Title: Mouse Hoxb8 progenitor-derived macrophages: whole-cell proteome after 24 h LPS or poly(I:C)

Conditionally immortalized Hoxb8 myeloid progenitors were differentiated into macrophages with M-CSF for seven days. They were then left unstimulated or exposed for 24 h to LPS, which activates TLR4, or to poly(I:C), a synthetic double-stranded RNA sensed by TLR3 and cytosolic RNA sensors. Cells were washed and harvested right after stimulation. The study asks how such priming, which drives type I interferon production, changes later responses to the RNA sensor TLR7.

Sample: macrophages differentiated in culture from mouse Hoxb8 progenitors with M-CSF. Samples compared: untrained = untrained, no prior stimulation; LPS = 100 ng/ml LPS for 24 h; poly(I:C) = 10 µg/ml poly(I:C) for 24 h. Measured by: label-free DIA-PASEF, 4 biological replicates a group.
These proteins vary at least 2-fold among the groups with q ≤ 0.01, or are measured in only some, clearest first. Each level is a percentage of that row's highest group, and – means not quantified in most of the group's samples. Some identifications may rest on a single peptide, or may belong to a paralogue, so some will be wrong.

Gene,untrained,LPS,poly(I:C)
Gbp2,<1,89,100
Cmpk2,1,99,100
Ifit2,<1,70,100
Ifit1,1,91,100
Isg15,3,88,100
Pyhin1,3,89,100
Icam1,4,61,100
Sp140,6,67,100
Ifit3,1,67,100
Clec4e,4,100,95
Marcksl1,6,82,100
Igtp,8,62,100
Ifih1,8,79,100
Usp18,4,72,100
Ifi47,8,100,68
Bst2,8,85,100
Cd86,6,43,100
Zbp1,5,85,100
Cst7,4,48,100
Sp110,12,74,100
Gbp6,6,100,100
Gbp7,13,88,100
Irgm2,10,61,100
Ddx58,15,93,100
Saa3,–,100,8
Trim30a,10,84,100
Slfn5,11,100,91
Trex1,11,83,100
Nt5c3a,12,73,100
Nmes1,4,100,86
Rsad2,2,100,96
Mnda,10,100,97
Dtx3l,19,90,100
Upp1,8,100,98
C5ar1,100,21,16
Kif4,4,–,100
Rnase4,100,74,11
Gm4951,13,92,100
Sp100,17,83,100
Tap2,13,67,100
Tap1,11,73,100
Tlr3,15,67,100
Trafd1,16,80,100
Ccl12,13,100,90
Ly6e,9,74,100
Acsl1,20,100,91
Sqstm1,18,100,66
Cd274,10,100,90
Oas2,16,76,100
Parp14,21,100,100
Tor3a,13,86,100
Gch1,8,69,100
Junb,16,75,100
Stat1,22,86,100
Parp9,20,72,100
Nrp1,100,23,15
Xaf1,13,92,100
Stat2,21,100,95
Gvin1,24,78,100
Irgm1,19,90,100
Fabp3,9,90,100
H2-D1,21,82,100
Lgals3bp,26,82,100
Mov10,23,88,100
H2-K1,13,75,100
Rnf213,25,99,100
Oas3,20,67,100
Tapbp,19,86,100
Rasa4,27,84,100
Fas,15,86,100
Ifi204,25,100,91
Gbp4,4,97,100
Slamf7,14,100,100
Dhx58,26,80,100
Phf11,8,92,100
Il1rn,19,100,74
Samhd1,28,86,100
Enpp4,11,79,100
Fcgr1,22,97,100
Ccl4,9,100,65
Mki67,100,27,25
H2-T23,17,100,88
Daxx,22,85,100
Slfn2,15,100,58
Ca13,24,100,92
Pml,25,74,100
Tax1bp1,27,100,81
1600014C10Rik,20,57,100
Cd93,100,26,20
Csf1r,100,30,36
P4ha1,33,97,100
Cd302,24,100,93
Eif2ak2,31,90,100
Sdf4,100,33,25
Pnp,24,80,100
Thbs1,24,100,50
Actl6b,100,17,13
Mak16,100,26,53
Trim21,29,75,100
Adar,31,98,100
Tlr2,21,100,86
Dhrs3,100,25,21
Cd38,20,100,58
Aldh1b1,32,95,100
Ifi35,23,79,100
Themis2,33,80,100
Lgals9,29,89,100
Cebpb,29,100,74
Fcgr4,26,100,69
Slc25a22,29,79,100
Fndc3a,34,94,100
Pcna,100,37,37
Cyp51a1,100,30,28
Znfx1,37,100,94
Il1a,–,100,24
Stx11,28,83,100
Nos2,21,100,24
Samd9l,35,90,100
Mtus1,21,91,100
Vcam1,–,21,100
Ifi203,29,100,80
Marcks,35,100,79
Nmi,27,99,100
C4b,31,89,100
Gbp9,40,96,100
Plod3,39,95,100
Rab11fip1,28,100,69
Hmox1,66,100,27
Psme2,39,83,100
Slc30a1,31,75,100
Lpl,100,36,31
Oasl2,14,100,100
Usp25,33,84,100
Uba7,36,99,100
Nrp2,35,93,100
Clic4,34,90,100
Vsir,100,68,26
Parp12,34,70,100
Apobec3,23,89,100
B2m,30,81,100
Hck,37,100,92
Tfpi,100,–,14
Itpr1,22,65,100
Ninj1,29,100,91
Zcchc2,30,100,86
Cdk1,100,23,–
Nfkb2,36,100,96
Aif1,29,60,100
Abcb1a,39,77,100
Jun,100,31,25
Igsf8,31,92,100
Sod2,27,100,78
Ccnd1,100,30,38
Lgals8,33,82,100
Serpinb9,29,69,100
Morc3,37,91,100
Prl7c1,19,47,100
Clic5,–,30,100
Cnp,37,80,100
Ifitm3,24,92,100
Abcc5,33,100,64
C3,35,67,100
Tor1aip2,37,90,100
Tifa,37,93,100
Pstpip2,40,100,80
Nsd3,38,86,100
Cd200r4,28,60,100
Ube2l6,23,58,100
Txnip,100,23,36
Rgl1,35,100,84
Adam8,100,51,35
Cpeb4,42,100,99
Parp10,34,93,100
Clec5a,100,22,67
Tmcc3,37,82,100
Adap2,39,86,100
Stxbp1,36,76,100
Epsti1,24,77,100
Psme1,46,92,100
Ddhd1,39,88,100
Tnfrsf26,36,100,83
Glipr2,28,72,100
Stat3,46,87,100
Stxbp3,43,90,100
Rpf1,100,37,37
Helz2,30,80,100
Rnf114,36,98,100
Tdrd7,46,89,100
Flnb,45,100,92
Malt1,43,100,79
Rrm1,100,42,40
Casp1,46,93,100
Irf5,44,84,100
Lst1,28,62,100
Cyba,30,97,100
Top2a,27,85,100
Jak2,32,100,96
Ripk2,35,78,100
Alas1,35,100,47
Mlkl,47,97,100
Tapbpl,34,59,100
Snapc4,28,100,100
Resf1,34,68,100
Rsl1d1,100,63,42
Nadk,44,83,100
Ptprj,44,100,90
Tnfrsf1b,37,100,71
Relb,34,64,100
Filip1l,32,100,89
Myo7a,100,29,49
Dck,38,100,96
Ncoa7,37,70,100
Dimt1,100,41,35
F10,38,100,85
Clec4d,31,100,63
Ddx27,100,62,43
Nop2,100,63,45
Slfn9,40,57,100
Lgmn,100,71,46
Vcpip1,45,72,100
Itgal,26,100,96
Stx2,42,61,100
Tank,41,77,100
Cd69,26,77,100
Coa5,45,83,100
Cxcl2,–,100,35
Hmgcr,100,34,–
Mt1,100,59,36
Lilrb3,42,100,77
Ftsj3,100,61,46
Parp3,48,86,100
Utp20,100,60,41
Rap2c,42,79,100
Stard4,100,30,28
Znf706,100,41,53
St3gal1,43,100,99
Ppfibp2,45,100,73
Dnmt1,100,57,47
Sdc3,41,78,100
Crybg1,44,80,100
Aplp2,100,45,49
Nfxl1,49,90,100
Daam1,37,92,100
Lacc1,48,92,100
Antxr2,100,52,43
Plau,100,49,57
Mmp12,100,66,44
Phka2,100,66,36
Tor1aip1,48,88,100
Atad2,100,57,42
Arf4,43,90,100
Rpf2,100,59,39
Dhcr24,100,56,39
Slc23a2,40,92,100
Setdb2,41,100,96
Itga5,46,100,84
Cetn3,100,48,38
Ankrd17,48,92,100
Ctsh,46,62,100
Azi2,39,93,100
Far1,100,45,56
Rrp7a,100,65,42
Bms1,100,67,38
Rbm28,100,69,49
Rpl7l1,100,65,47
Lrrc8c,42,89,100
Glul,100,50,44
Mgat5,100,53,46
Hira,100,58,44
Tgfbi,41,80,100
Usb1,34,100,74
Rmdn3,48,89,100
Cemip2,47,100,100
Cpd,100,78,49
Rbm19,100,56,48
Fmnl2,38,100,86
Utp3,100,64,47
Znf800,44,90,100
Rab20,40,74,100
Nifk,100,57,43
Hsd3b7,100,–,38
Utp14a,100,72,47
Dlgap5,100,–,37
Oas1a,40,97,100
Zfp36l2,45,71,100
Spp1,100,47,51
Nsa2,100,58,41
Max,49,77,100
Slc31a1,41,100,73
Gsdmd,47,92,100
Cdkn2a,100,45,62
Riox2,45,100,67
Tmc5,47,77,100
Ndufa4,100,48,76
Ifi207,100,65,50
Mocs2,48,100,99
Mthfr,39,83,100
Ly75,49,100,96
Cav2,100,63,41
Erap1,49,82,100
Cgnl1,100,47,55
Rhbdf2,46,100,95
Nob1,100,52,44
Clcn7,49,91,100
Snx10,50,96,100
Abcg1,45,82,100
Pbk,100,42,42
Pes1,100,58,42
Dnase1l1,100,63,46
Ddx52,100,96,42
Pum3,100,61,48
Nlrp3,49,95,100
Plekhg1,44,100,71
Kdm2a,100,60,46
Maf,100,59,43
Brd1,100,52,49
Dcaf13,100,79,49
Tnfaip3,45,86,100
Pdcd11,100,69,48
Lyn,48,88,100
Scarb2,46,96,100
Il7r,48,100,71
Fto,100,63,46
Dhx37,100,46,46
Noc2l,100,54,47
Cd47,49,100,99
Stau1,49,100,87

Most of the strongly varying proteins are classic interferon-stimulated genes such as Ifit1, Ifit2, Ifit3, Isg15, Gbp2, Cmpk2, Usp18, Bst2 and Zbp1, induced by both stimuli and usually more by poly(I:C). Serum amyloid A3 is largely specific to LPS: it was not detected in unstimulated cells and stays low after poly(I:C), in line with the NF-κB-driven TLR4 response. Samples were taken at the end of stimulation, so this is an acutely activated state, not a rested, trained one. The replicates are cultures derived from a Hoxb8 progenitor line, not independent animals.